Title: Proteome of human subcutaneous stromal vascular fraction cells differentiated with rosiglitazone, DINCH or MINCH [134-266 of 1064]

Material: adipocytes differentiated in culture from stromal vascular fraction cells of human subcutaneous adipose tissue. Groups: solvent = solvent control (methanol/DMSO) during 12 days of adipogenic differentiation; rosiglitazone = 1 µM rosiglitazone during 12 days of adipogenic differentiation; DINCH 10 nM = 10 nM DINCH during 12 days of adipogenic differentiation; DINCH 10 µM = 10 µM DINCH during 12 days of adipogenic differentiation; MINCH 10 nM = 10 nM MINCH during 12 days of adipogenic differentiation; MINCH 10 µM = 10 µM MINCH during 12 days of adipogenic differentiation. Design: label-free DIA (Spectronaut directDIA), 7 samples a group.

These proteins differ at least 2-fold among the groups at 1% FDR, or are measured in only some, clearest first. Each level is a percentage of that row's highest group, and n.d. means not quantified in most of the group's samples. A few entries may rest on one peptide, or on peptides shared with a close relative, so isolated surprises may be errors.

PDZ and LIM domain protein 3 (PDLIM3): solvent = 100, rosiglitazone = 12, DINCH 10 nM = 34, DINCH 10 µM = 36, MINCH 10 nM = 34, MINCH 10 µM = 29; Acetoacetyl-CoA synthetase (AACS): solvent = 13, rosiglitazone = 100, DINCH 10 nM = 26, DINCH 10 µM = 25, MINCH 10 nM = 25, MINCH 10 µM = 41; Ethanolamine-phosphate cytidylyltransferase (PCYT2): solvent = 17, rosiglitazone = 100, DINCH 10 nM = 26, DINCH 10 µM = 25, MINCH 10 nM = 26, MINCH 10 µM = 33; Putative glutamine amidotransferase-like class 1 domain-containing protein 3B, mitochondrial (GATD3B): solvent = 17, rosiglitazone = 100, DINCH 10 nM = 23, DINCH 10 µM = 24, MINCH 10 nM = 24, MINCH 10 µM = 29; All-trans-retinol dehydrogenase [NAD(+)] ADH1B (ADH1B): solvent = 13, rosiglitazone = 100, DINCH 10 nM = 25, DINCH 10 µM = 26, MINCH 10 nM = 29, MINCH 10 µM = 36; Carnitine O-palmitoyltransferase 2, mitochondrial (CPT2): solvent = 16, rosiglitazone = 100, DINCH 10 nM = 20, DINCH 10 µM = 20, MINCH 10 nM = 20, MINCH 10 µM = 27; Mitochondrial dicarboxylate carrier (SLC25A10): solvent = 10, rosiglitazone = 100, DINCH 10 nM = 17, DINCH 10 µM = 19, MINCH 10 nM = 20, MINCH 10 µM = 30; Peroxisomal bifunctional enzyme (EHHADH): solvent = 14, rosiglitazone = 100, DINCH 10 nM = 25, DINCH 10 µM = 25, MINCH 10 nM = 26, MINCH 10 µM = 36; Peroxisomal acyl-coenzyme A oxidase 1 (ACOX1): solvent = 15, rosiglitazone = 100, DINCH 10 nM = 19, DINCH 10 µM = 18, MINCH 10 nM = 18, MINCH 10 µM = 30; Transmembrane protein 120A (TMEM120A): solvent = 13, rosiglitazone = 100, DINCH 10 nM = 16, DINCH 10 µM = 16, MINCH 10 nM = 19, MINCH 10 µM = 25; Cytochrome c (CYCS): solvent = 18, rosiglitazone = 100, DINCH 10 nM = 21, DINCH 10 µM = 21, MINCH 10 nM = 21, MINCH 10 µM = 30; Cytochrome c1, heme protein, mitochondrial (CYC1): solvent = 15, rosiglitazone = 100, DINCH 10 nM = 22, DINCH 10 µM = 22, MINCH 10 nM = 23, MINCH 10 µM = 32; Mesoderm-specific transcript homolog protein (MEST): solvent = 15, rosiglitazone = 100, DINCH 10 nM = 16, DINCH 10 µM = 18, MINCH 10 nM = 18, MINCH 10 µM = 31; Acylphosphatase-2 (ACYP2): solvent = 15, rosiglitazone = 100, DINCH 10 nM = 18, DINCH 10 µM = 17, MINCH 10 nM = 22, MINCH 10 µM = 25; Thioredoxin reductase 2, mitochondrial (TXNRD2): solvent = 14, rosiglitazone = 100, DINCH 10 nM = 18, DINCH 10 µM = 20, MINCH 10 nM = 17, MINCH 10 µM = 23; Aspartoacylase (ASPA): solvent = 14, rosiglitazone = 100, DINCH 10 nM = 24, DINCH 10 µM = 27, MINCH 10 nM = 25, MINCH 10 µM = 36; Thrombospondin-2 (THBS2): solvent = 100, rosiglitazone = 19, DINCH 10 nM = 61, DINCH 10 µM = 68, MINCH 10 nM = 65, MINCH 10 µM = 55; Solute carrier family 2, facilitated glucose transporter member 5 (SLC2A5): solvent = 7, rosiglitazone = 100, DINCH 10 nM = 18, DINCH 10 µM = 19, MINCH 10 nM = 19, MINCH 10 µM = 34; Isocitrate dehydrogenase [NAD] subunit alpha, mitochondrial (IDH3A): solvent = 18, rosiglitazone = 100, DINCH 10 nM = 24, DINCH 10 µM = 23, MINCH 10 nM = 25, MINCH 10 µM = 32; Mitochondrial carrier homolog 2 (MTCH2): solvent = 18, rosiglitazone = 100, DINCH 10 nM = 25, DINCH 10 µM = 25, MINCH 10 nM = 25, MINCH 10 µM = 34; Apoptosis-inducing factor 1, mitochondrial (AIFM1): solvent = 17, rosiglitazone = 100, DINCH 10 nM = 25, DINCH 10 µM = 24, MINCH 10 nM = 26, MINCH 10 µM = 34; Calcium/calmodulin-dependent protein kinase type 1 (CAMK1): solvent = 21, rosiglitazone = 100, DINCH 10 nM = 25, DINCH 10 µM = 24, MINCH 10 nM = 25, MINCH 10 µM = 30; Cytosolic 10-formyltetrahydrofolate dehydrogenase (ALDH1L1): solvent = 14, rosiglitazone = 100, DINCH 10 nM = 12, DINCH 10 µM = 12, MINCH 10 nM = 13, MINCH 10 µM = 16; Carnitine O-acetyltransferase (CRAT): solvent = 17, rosiglitazone = 100, DINCH 10 nM = 24, DINCH 10 µM = 24, MINCH 10 nM = 24, MINCH 10 µM = 30; Succinate dehydrogenase [ubiquinone] flavoprotein subunit, mitochondrial (SDHA): solvent = 17, rosiglitazone = 100, DINCH 10 nM = 22, DINCH 10 µM = 23, MINCH 10 nM = 23, MINCH 10 µM = 33; Acetyl-CoA acetyltransferase, mitochondrial (ACAT1): solvent = 17, rosiglitazone = 100, DINCH 10 nM = 24, DINCH 10 µM = 24, MINCH 10 nM = 23, MINCH 10 µM = 31; Scavenger receptor class B member 1 (SCARB1): solvent = 18, rosiglitazone = 100, DINCH 10 nM = 26, DINCH 10 µM = 25, MINCH 10 nM = 27, MINCH 10 µM = 36.
Lipoamide acyltransferase component of branched-chain alpha-keto acid dehydrogenase complex, mitochondrial (DBT): solvent = 17, rosiglitazone = 100, DINCH 10 nM = 23, DINCH 10 µM = 26, MINCH 10 nM = 24, MINCH 10 µM = 29; Pantothenate kinase 3 (PANK3): solvent = 11, rosiglitazone = 100, DINCH 10 nM = 21, DINCH 10 µM = 21, MINCH 10 nM = 25, MINCH 10 µM = 39; Phospholipid hydroperoxide glutathione peroxidase GPX4 (GPX4): solvent = 39, rosiglitazone = 100, DINCH 10 nM = 19, DINCH 10 µM = 19, MINCH 10 nM = 20, MINCH 10 µM = 23; Heat shock protein 75 kDa, mitochondrial (TRAP1): solvent = 17, rosiglitazone = 100, DINCH 10 nM = 25, DINCH 10 µM = 25, MINCH 10 nM = 24, MINCH 10 µM = 33; Stonin-1 (STON1): solvent = 18, rosiglitazone = 100, DINCH 10 nM = 24, DINCH 10 µM = 24, MINCH 10 nM = 29, MINCH 10 µM = 31; Isocitrate dehydrogenase [NAD] subunit gamma, mitochondrial (IDH3G): solvent = 19, rosiglitazone = 100, DINCH 10 nM = 23, DINCH 10 µM = 24, MINCH 10 nM = 24, MINCH 10 µM = 33; Succinate--CoA ligase [ADP-forming] subunit beta, mitochondrial (SUCLA2): solvent = 19, rosiglitazone = 100, DINCH 10 nM = 22, DINCH 10 µM = 21, MINCH 10 nM = 23, MINCH 10 µM = 31; Dedicator of cytokinesis protein 11 (DOCK11): solvent = 29, rosiglitazone = 100, DINCH 10 nM = 25, DINCH 10 µM = 24, MINCH 10 nM = 27, MINCH 10 µM = 31; Succinate dehydrogenase [ubiquinone] iron-sulfur subunit, mitochondrial (SDHB): solvent = 17, rosiglitazone = 100, DINCH 10 nM = 23, DINCH 10 µM = 24, MINCH 10 nM = 24, MINCH 10 µM = 35; Fumarylacetoacetase (FAH): solvent = 16, rosiglitazone = 100, DINCH 10 nM = 23, DINCH 10 µM = 23, MINCH 10 nM = 23, MINCH 10 µM = 36; Succinate--CoA ligase [ADP/GDP-forming] subunit alpha, mitochondrial (SUCLG1): solvent = 18, rosiglitazone = 100, DINCH 10 nM = 25, DINCH 10 µM = 27, MINCH 10 nM = 25, MINCH 10 µM = 38; NADP-dependent malic enzyme, mitochondrial (ME3): solvent = 22, rosiglitazone = 100, DINCH 10 nM = 20, DINCH 10 µM = 20, MINCH 10 nM = 22, MINCH 10 µM = 28; Pentraxin-related protein PTX3 (PTX3): solvent = 100, rosiglitazone = 21, DINCH 10 nM = 86, DINCH 10 µM = 88, MINCH 10 nM = 83, MINCH 10 µM = 70; Prolyl endopeptidase FAP (FAP): solvent = 100, rosiglitazone = 19, DINCH 10 nM = 46, DINCH 10 µM = 46, MINCH 10 nM = 46, MINCH 10 µM = 38; Integrin alpha-7 (ITGA7): solvent = 20, rosiglitazone = 100, DINCH 10 nM = 25, DINCH 10 µM = 29, MINCH 10 nM = 30, MINCH 10 µM = 40; Integrin alpha-11 (ITGA11): solvent = 100, rosiglitazone = 14, DINCH 10 nM = 44, DINCH 10 µM = 46, MINCH 10 nM = 42, MINCH 10 µM = 33; Protein FMC1 homolog (FMC1): solvent = 10, rosiglitazone = 100, DINCH 10 nM = 21, DINCH 10 µM = 19, MINCH 10 nM = 19, MINCH 10 µM = 23; Isopentenyl-diphosphate Delta-isomerase 1 (IDI1): solvent = 19, rosiglitazone = 100, DINCH 10 nM = 28, DINCH 10 µM = 25, MINCH 10 nM = 27, MINCH 10 µM = 30; MARCKS-related protein (MARCKSL1): solvent = 100, rosiglitazone = 15, DINCH 10 nM = 62, DINCH 10 µM = 61, MINCH 10 nM = 55, MINCH 10 µM = 52; 3-ketoacyl-CoA thiolase, peroxisomal (ACAA1): solvent = 18, rosiglitazone = 100, DINCH 10 nM = 26, DINCH 10 µM = 25, MINCH 10 nM = 27, MINCH 10 µM = 31; Isocitrate dehydrogenase [NADP] cytoplasmic (IDH1): solvent = 22, rosiglitazone = 100, DINCH 10 nM = 26, DINCH 10 µM = 27, MINCH 10 nM = 27, MINCH 10 µM = 35; Isocitrate dehydrogenase [NAD] subunit beta, mitochondrial (IDH3B): solvent = 21, rosiglitazone = 100, DINCH 10 nM = 26, DINCH 10 µM = 27, MINCH 10 nM = 28, MINCH 10 µM = 37; Diacylglycerol O-acyltransferase 1 (DGAT1): solvent = 16, rosiglitazone = 100, DINCH 10 nM = 22, DINCH 10 µM = 21, MINCH 10 nM = 22, MINCH 10 µM = 30; Dihydrolipoyl dehydrogenase, mitochondrial (DLD): solvent = 17, rosiglitazone = 100, DINCH 10 nM = 23, DINCH 10 µM = 22, MINCH 10 nM = 24, MINCH 10 µM = 32; Adenylate kinase 4, mitochondrial (AK4): solvent = 19, rosiglitazone = 100, DINCH 10 nM = 27, DINCH 10 µM = 29, MINCH 10 nM = 29, MINCH 10 µM = 35; Dihydropteridine reductase (QDPR): solvent = 21, rosiglitazone = 100, DINCH 10 nM = 25, DINCH 10 µM = 25, MINCH 10 nM = 27, MINCH 10 µM = 33; Short/branched chain specific acyl-CoA dehydrogenase, mitochondrial (ACADSB): solvent = 19, rosiglitazone = 100, DINCH 10 nM = 32, DINCH 10 µM = 31, MINCH 10 nM = 30, MINCH 10 µM = 39.
Methylmalonate-semialdehyde/malonate-semialdehyde dehydrogenase [acylating], mitochondrial (ALDH6A1): solvent = 17, rosiglitazone = 100, DINCH 10 nM = 31, DINCH 10 µM = 32, MINCH 10 nM = 31, MINCH 10 µM = 39; 2-oxoglutarate dehydrogenase complex component E1 (OGDH): solvent = 19, rosiglitazone = 100, DINCH 10 nM = 28, DINCH 10 µM = 28, MINCH 10 nM = 28, MINCH 10 µM = 37; Monoglyceride lipase (MGLL): solvent = 23, rosiglitazone = 100, DINCH 10 nM = 32, DINCH 10 µM = 33, MINCH 10 nM = 32, MINCH 10 µM = 47; Reticulon-3 (RTN3): solvent = 21, rosiglitazone = 100, DINCH 10 nM = 23, DINCH 10 µM = 24, MINCH 10 nM = 23, MINCH 10 µM = 28; 60 kDa heat shock protein, mitochondrial (HSPD1): solvent = 22, rosiglitazone = 100, DINCH 10 nM = 29, DINCH 10 µM = 29, MINCH 10 nM = 28, MINCH 10 µM = 34; Malate dehydrogenase, mitochondrial (MDH2): solvent = 22, rosiglitazone = 100, DINCH 10 nM = 30, DINCH 10 µM = 30, MINCH 10 nM = 30, MINCH 10 µM = 36; Clustered mitochondria protein homolog (CLUH): solvent = 20, rosiglitazone = 100, DINCH 10 nM = 26, DINCH 10 µM = 25, MINCH 10 nM = 27, MINCH 10 µM = 38; Matrix Gla protein (MGP): solvent = 15, rosiglitazone = 51, DINCH 10 nM = 98, DINCH 10 µM = 100, MINCH 10 nM = 91, MINCH 10 µM = 90; 3-oxoacyl-[acyl-carrier-protein] synthase, mitochondrial (OXSM): solvent = 19, rosiglitazone = 100, DINCH 10 nM = 31, DINCH 10 µM = 30, MINCH 10 nM = 27, MINCH 10 µM = 35; Succinate--CoA ligase [GDP-forming] subunit beta, mitochondrial (SUCLG2): solvent = 22, rosiglitazone = 100, DINCH 10 nM = 31, DINCH 10 µM = 29, MINCH 10 nM = 31, MINCH 10 µM = 36; Protein prune homolog 2 (PRUNE2): solvent = 23, rosiglitazone = 100, DINCH 10 nM = 59, DINCH 10 µM = 58, MINCH 10 nM = 61, MINCH 10 µM = 61; Phosphatidylethanolamine-binding protein 1 (PEBP1): solvent = 27, rosiglitazone = 100, DINCH 10 nM = 29, DINCH 10 µM = 29, MINCH 10 nM = 31, MINCH 10 µM = 34; Complex I assembly factor TIMMDC1, mitochondrial (TIMMDC1): solvent = 19, rosiglitazone = 100, DINCH 10 nM = 30, DINCH 10 µM = 26, MINCH 10 nM = 30, MINCH 10 µM = 33; Ferroptosis suppressor protein 1 (AIFM2): solvent = 23, rosiglitazone = 100, DINCH 10 nM = 29, DINCH 10 µM = 29, MINCH 10 nM = 33, MINCH 10 µM = 38; UPF0598 protein C8orf82 (C8orf82): solvent = 17, rosiglitazone = 100, DINCH 10 nM = 23, DINCH 10 µM = 24, MINCH 10 nM = 24, MINCH 10 µM = 33; Signal transducer and activator of transcription 5A (STAT5A): solvent = 26, rosiglitazone = 100, DINCH 10 nM = 33, DINCH 10 µM = 33, MINCH 10 nM = 33, MINCH 10 µM = 39; Mevalonate kinase (MVK): solvent = 19, rosiglitazone = 100, DINCH 10 nM = 23, DINCH 10 µM = 25, MINCH 10 nM = 22, MINCH 10 µM = 28; Mitochondrial potassium channel ATP-binding subunit (ABCB8): solvent = 21, rosiglitazone = 100, DINCH 10 nM = 26, DINCH 10 µM = 26, MINCH 10 nM = 26, MINCH 10 µM = 33; Motile sperm domain-containing protein 2 (MOSPD2): solvent = 22, rosiglitazone = 100, DINCH 10 nM = 22, DINCH 10 µM = 22, MINCH 10 nM = 26, MINCH 10 µM = 32; 6-phosphogluconate dehydrogenase, decarboxylating (PGD): solvent = 28, rosiglitazone = 100, DINCH 10 nM = 30, DINCH 10 µM = 30, MINCH 10 nM = 33, MINCH 10 µM = 40; Protein SCO2 homolog, mitochondrial (SCO2): solvent = 13, rosiglitazone = 100, DINCH 10 nM = 28, DINCH 10 µM = 22, MINCH 10 nM = 26, MINCH 10 µM = 34; C2 domain-containing protein 2 (C2CD2): solvent = 19, rosiglitazone = 100, DINCH 10 nM = 30, DINCH 10 µM = 29, MINCH 10 nM = 32, MINCH 10 µM = 36; Hydroxymethylglutaryl-CoA lyase, mitochondrial (HMGCL): solvent = 22, rosiglitazone = 100, DINCH 10 nM = 30, DINCH 10 µM = 31, MINCH 10 nM = 30, MINCH 10 µM = 35; Succinate dehydrogenase [ubiquinone] cytochrome b small subunit, mitochondrial (SDHD): solvent = 20, rosiglitazone = 100, DINCH 10 nM = 33, DINCH 10 µM = 30, MINCH 10 nM = 29, MINCH 10 µM = 38; m-AAA protease-interacting protein 1, mitochondrial (MAIP1): solvent = 21, rosiglitazone = 100, DINCH 10 nM = 33, DINCH 10 µM = 32, MINCH 10 nM = 32, MINCH 10 µM = 41; Sepiapterin reductase (SPR): solvent = 24, rosiglitazone = 100, DINCH 10 nM = 34, DINCH 10 µM = 32, MINCH 10 nM = 34, MINCH 10 µM = 38; Malate dehydrogenase, cytoplasmic (MDH1): solvent = 28, rosiglitazone = 100, DINCH 10 nM = 33, DINCH 10 µM = 33, MINCH 10 nM = 35, MINCH 10 µM = 40.
NADH dehydrogenase [ubiquinone] 1 alpha subcomplex assembly factor 3 (NDUFAF3): solvent = 19, rosiglitazone = 100, DINCH 10 nM = 28, DINCH 10 µM = 29, MINCH 10 nM = 29, MINCH 10 µM = 37; Prostacyclin synthase (PTGIS): solvent = 100, rosiglitazone = 18, DINCH 10 nM = 35, DINCH 10 µM = 36, MINCH 10 nM = 35, MINCH 10 µM = 32; DDB1- and CUL4-associated factor 8 (DCAF8): solvent = 22, rosiglitazone = 100, DINCH 10 nM = 30, DINCH 10 µM = 27, MINCH 10 nM = 28, MINCH 10 µM = 32; Long-chain fatty acid transport protein 1 (SLC27A1): solvent = 23, rosiglitazone = 100, DINCH 10 nM = 29, DINCH 10 µM = 28, MINCH 10 nM = 30, MINCH 10 µM = 34; SPRY domain-containing protein 4 (SPRYD4): solvent = 23, rosiglitazone = 100, DINCH 10 nM = 26, DINCH 10 µM = 26, MINCH 10 nM = 26, MINCH 10 µM = 36; Cytochrome b-c1 complex subunit 2, mitochondrial (UQCRC2): solvent = 21, rosiglitazone = 100, DINCH 10 nM = 28, DINCH 10 µM = 27, MINCH 10 nM = 28, MINCH 10 µM = 37; GTP:AMP phosphotransferase AK3, mitochondrial (AK3): solvent = 29, rosiglitazone = 100, DINCH 10 nM = 35, DINCH 10 µM = 38, MINCH 10 nM = 37, MINCH 10 µM = 44; ADP/ATP translocase 1 (SLC25A4): solvent = 25, rosiglitazone = 100, DINCH 10 nM = 32, DINCH 10 µM = 32, MINCH 10 nM = 34, MINCH 10 µM = 42; Aspartate--tRNA ligase, mitochondrial (DARS2): solvent = 20, rosiglitazone = 100, DINCH 10 nM = 26, DINCH 10 µM = 25, MINCH 10 nM = 27, MINCH 10 µM = 32; ATP synthase F(0) complex subunit k, mitochondrial (ATP5MK): solvent = 13, rosiglitazone = 100, DINCH 10 nM = 32, DINCH 10 µM = 27, MINCH 10 nM = 27, MINCH 10 µM = 36; Secernin-2 (SCRN2): solvent = 24, rosiglitazone = 100, DINCH 10 nM = 26, DINCH 10 µM = 24, MINCH 10 nM = 28, MINCH 10 µM = 32; Versican core protein (VCAN): solvent = 100, rosiglitazone = 17, DINCH 10 nM = 34, DINCH 10 µM = 38, MINCH 10 nM = 35, MINCH 10 µM = 32; Collagen alpha-1(XV) chain (COL15A1): solvent = 100, rosiglitazone = 17, DINCH 10 nM = 36, DINCH 10 µM = 35, MINCH 10 nM = 37, MINCH 10 µM = 37; Dihydropyrimidinase-related protein 3 (DPYSL3): solvent = 100, rosiglitazone = 22, DINCH 10 nM = 39, DINCH 10 µM = 40, MINCH 10 nM = 42, MINCH 10 µM = 36; Argininosuccinate synthase (ASS1): solvent = 32, rosiglitazone = 100, DINCH 10 nM = 29, DINCH 10 µM = 30, MINCH 10 nM = 32, MINCH 10 µM = 39; Cytochrome c oxidase assembly factor 6 homolog (COA6): solvent = 11, rosiglitazone = 100, DINCH 10 nM = 37, DINCH 10 µM = 34, MINCH 10 nM = 35, MINCH 10 µM = 37; Metallothionein-2 (MT2A): solvent = 4, rosiglitazone = 100, DINCH 10 nM = 65, DINCH 10 µM = 40, MINCH 10 nM = 33, MINCH 10 µM = 48; Insulin-like growth factor-binding protein 3 (IGFBP3): solvent = 100, rosiglitazone = 9, DINCH 10 nM = 51, DINCH 10 µM = 51, MINCH 10 nM = 43, MINCH 10 µM = 31; Phosphatidate phosphatase LPIN1 (LPIN1): solvent = 24, rosiglitazone = 100, DINCH 10 nM = 32, DINCH 10 µM = 30, MINCH 10 nM = 34, MINCH 10 µM = 50; Cadherin-13 (CDH13): solvent = 100, rosiglitazone = 22, DINCH 10 nM = 46, DINCH 10 µM = 49, MINCH 10 nM = 48, MINCH 10 µM = 41; Mitochondrial inner membrane m-AAA protease component AFG3L2 (AFG3L2): solvent = 29, rosiglitazone = 100, DINCH 10 nM = 32, DINCH 10 µM = 32, MINCH 10 nM = 32, MINCH 10 µM = 44; Acyl-coenzyme A diphosphatase FITM2 (FITM2): solvent = 16, rosiglitazone = 100, DINCH 10 nM = 23, DINCH 10 µM = 21, MINCH 10 nM = 23, MINCH 10 µM = 25; Fumarate hydratase, mitochondrial (FH): solvent = 25, rosiglitazone = 100, DINCH 10 nM = 37, DINCH 10 µM = 37, MINCH 10 nM = 38, MINCH 10 µM = 45; DEP domain-containing mTOR-interacting protein (DEPTOR): solvent = 100, rosiglitazone = 18, DINCH 10 nM = 73, DINCH 10 µM = 77, MINCH 10 nM = 72, MINCH 10 µM = 59; TBC1 domain family member 4 (TBC1D4): solvent = 24, rosiglitazone = 100, DINCH 10 nM = 41, DINCH 10 µM = 43, MINCH 10 nM = 43, MINCH 10 µM = 49; Ribosome-recycling factor, mitochondrial (MRRF): solvent = 22, rosiglitazone = 100, DINCH 10 nM = 39, DINCH 10 µM = 37, MINCH 10 nM = 34, MINCH 10 µM = 46; ADP-ribosylation factor-like protein 6-interacting protein 1 (ARL6IP1): solvent = 11, rosiglitazone = 100, DINCH 10 nM = 22, DINCH 10 µM = 18, MINCH 10 nM = 18, MINCH 10 µM = 18.
Branched-chain-amino-acid aminotransferase, cytosolic (BCAT1): solvent = 100, rosiglitazone = 22, DINCH 10 nM = 59, DINCH 10 µM = 61, MINCH 10 nM = 61, MINCH 10 µM = 54; Dihydrolipoyllysine-residue succinyltransferase component of 2-oxoglutarate dehydrogenase complex, mitochondrial (DLST): solvent = 28, rosiglitazone = 100, DINCH 10 nM = 32, DINCH 10 µM = 33, MINCH 10 nM = 33, MINCH 10 µM = 37; ATP synthase mitochondrial F1 complex assembly factor 1 (ATPAF1): solvent = 21, rosiglitazone = 100, DINCH 10 nM = 33, DINCH 10 µM = 33, MINCH 10 nM = 32, MINCH 10 µM = 37; Latexin (LXN): solvent = 100, rosiglitazone = 25, DINCH 10 nM = 51, DINCH 10 µM = 50, MINCH 10 nM = 46, MINCH 10 µM = 46; Methylsterol monooxygenase 1 (MSMO1): solvent = 17, rosiglitazone = 100, DINCH 10 nM = 25, DINCH 10 µM = 24, MINCH 10 nM = 23, MINCH 10 µM = 24; Integrin alpha-6 (ITGA6): solvent = 29, rosiglitazone = 100, DINCH 10 nM = 24, DINCH 10 µM = 25, MINCH 10 nM = 26, MINCH 10 µM = 36; von Willebrand factor A domain-containing protein 8 (VWA8): solvent = 21, rosiglitazone = 100, DINCH 10 nM = 32, DINCH 10 µM = 29, MINCH 10 nM = 31, MINCH 10 µM = 39; Glycogen phosphorylase, liver form (PYGL): solvent = 31, rosiglitazone = 100, DINCH 10 nM = 40, DINCH 10 µM = 41, MINCH 10 nM = 41, MINCH 10 µM = 49; Cytochrome b-c1 complex subunit Rieske, mitochondrial (UQCRFS1): solvent = 25, rosiglitazone = 100, DINCH 10 nM = 32, DINCH 10 µM = 31, MINCH 10 nM = 33, MINCH 10 µM = 39; Brain acid soluble protein 1 (BASP1): solvent = 100, rosiglitazone = 13, DINCH 10 nM = 68, DINCH 10 µM = 64, MINCH 10 nM = 69, MINCH 10 µM = 57; Elongation factor Tu, mitochondrial (TUFM): solvent = 29, rosiglitazone = 100, DINCH 10 nM = 37, DINCH 10 µM = 37, MINCH 10 nM = 36, MINCH 10 µM = 44; Myristoylated alanine-rich C-kinase substrate (MARCKS): solvent = 100, rosiglitazone = 24, DINCH 10 nM = 62, DINCH 10 µM = 61, MINCH 10 nM = 65, MINCH 10 µM = 57; 5-oxoprolinase (OPLAH): solvent = 29, rosiglitazone = 100, DINCH 10 nM = 30, DINCH 10 µM = 30, MINCH 10 nM = 32, MINCH 10 µM = 37; Haloacid dehalogenase-like hydrolase domain-containing 5 (HDHD5): solvent = 27, rosiglitazone = 100, DINCH 10 nM = 33, DINCH 10 µM = 35, MINCH 10 nM = 35, MINCH 10 µM = 43; Aldehyde dehydrogenase, mitochondrial (ALDH2): solvent = 26, rosiglitazone = 100, DINCH 10 nM = 33, DINCH 10 µM = 34, MINCH 10 nM = 36, MINCH 10 µM = 43; Fascin (FSCN1): solvent = 100, rosiglitazone = 30, DINCH 10 nM = 73, DINCH 10 µM = 74, MINCH 10 nM = 71, MINCH 10 µM = 69; Amyloid beta A4 precursor protein-binding family B member 1-interacting protein (APBB1IP): solvent = 25, rosiglitazone = 100, DINCH 10 nM = 28, DINCH 10 µM = 30, MINCH 10 nM = 31, MINCH 10 µM = 38; Atrial natriuretic peptide receptor 1 (NPR1): solvent = 18, rosiglitazone = 100, DINCH 10 nM = 32, DINCH 10 µM = 31, MINCH 10 nM = 28, MINCH 10 µM = 33; Elongation factor Ts, mitochondrial (TSFM): solvent = 26, rosiglitazone = 100, DINCH 10 nM = 34, DINCH 10 µM = 35, MINCH 10 nM = 33, MINCH 10 µM = 42; Transmembrane protein 70, mitochondrial (TMEM70): solvent = 24, rosiglitazone = 100, DINCH 10 nM = 37, DINCH 10 µM = 38, MINCH 10 nM = 38, MINCH 10 µM = 50; Sushi domain-containing protein 2 (SUSD2): solvent = 22, rosiglitazone = 41, DINCH 10 nM = 100, DINCH 10 µM = 99, MINCH 10 nM = 95, MINCH 10 µM = 83; Tyrosine-protein phosphatase non-receptor type substrate 1 (SIRPA): solvent = 100, rosiglitazone = 26, DINCH 10 nM = 63, DINCH 10 µM = 57, MINCH 10 nM = 63, MINCH 10 µM = 50; Serine/threonine-protein kinase D1 (PRKD1): solvent = 70, rosiglitazone = 23, DINCH 10 nM = 100, DINCH 10 µM = 92, MINCH 10 nM = 86, MINCH 10 µM = 70; Tyrosine--tRNA ligase, mitochondrial (YARS2): solvent = 25, rosiglitazone = 100, DINCH 10 nM = 33, DINCH 10 µM = 29, MINCH 10 nM = 33, MINCH 10 µM = 38; Mitochondrial 2-oxoglutarate/malate carrier protein (SLC25A11): solvent = 30, rosiglitazone = 100, DINCH 10 nM = 32, DINCH 10 µM = 34, MINCH 10 nM = 33, MINCH 10 µM = 41.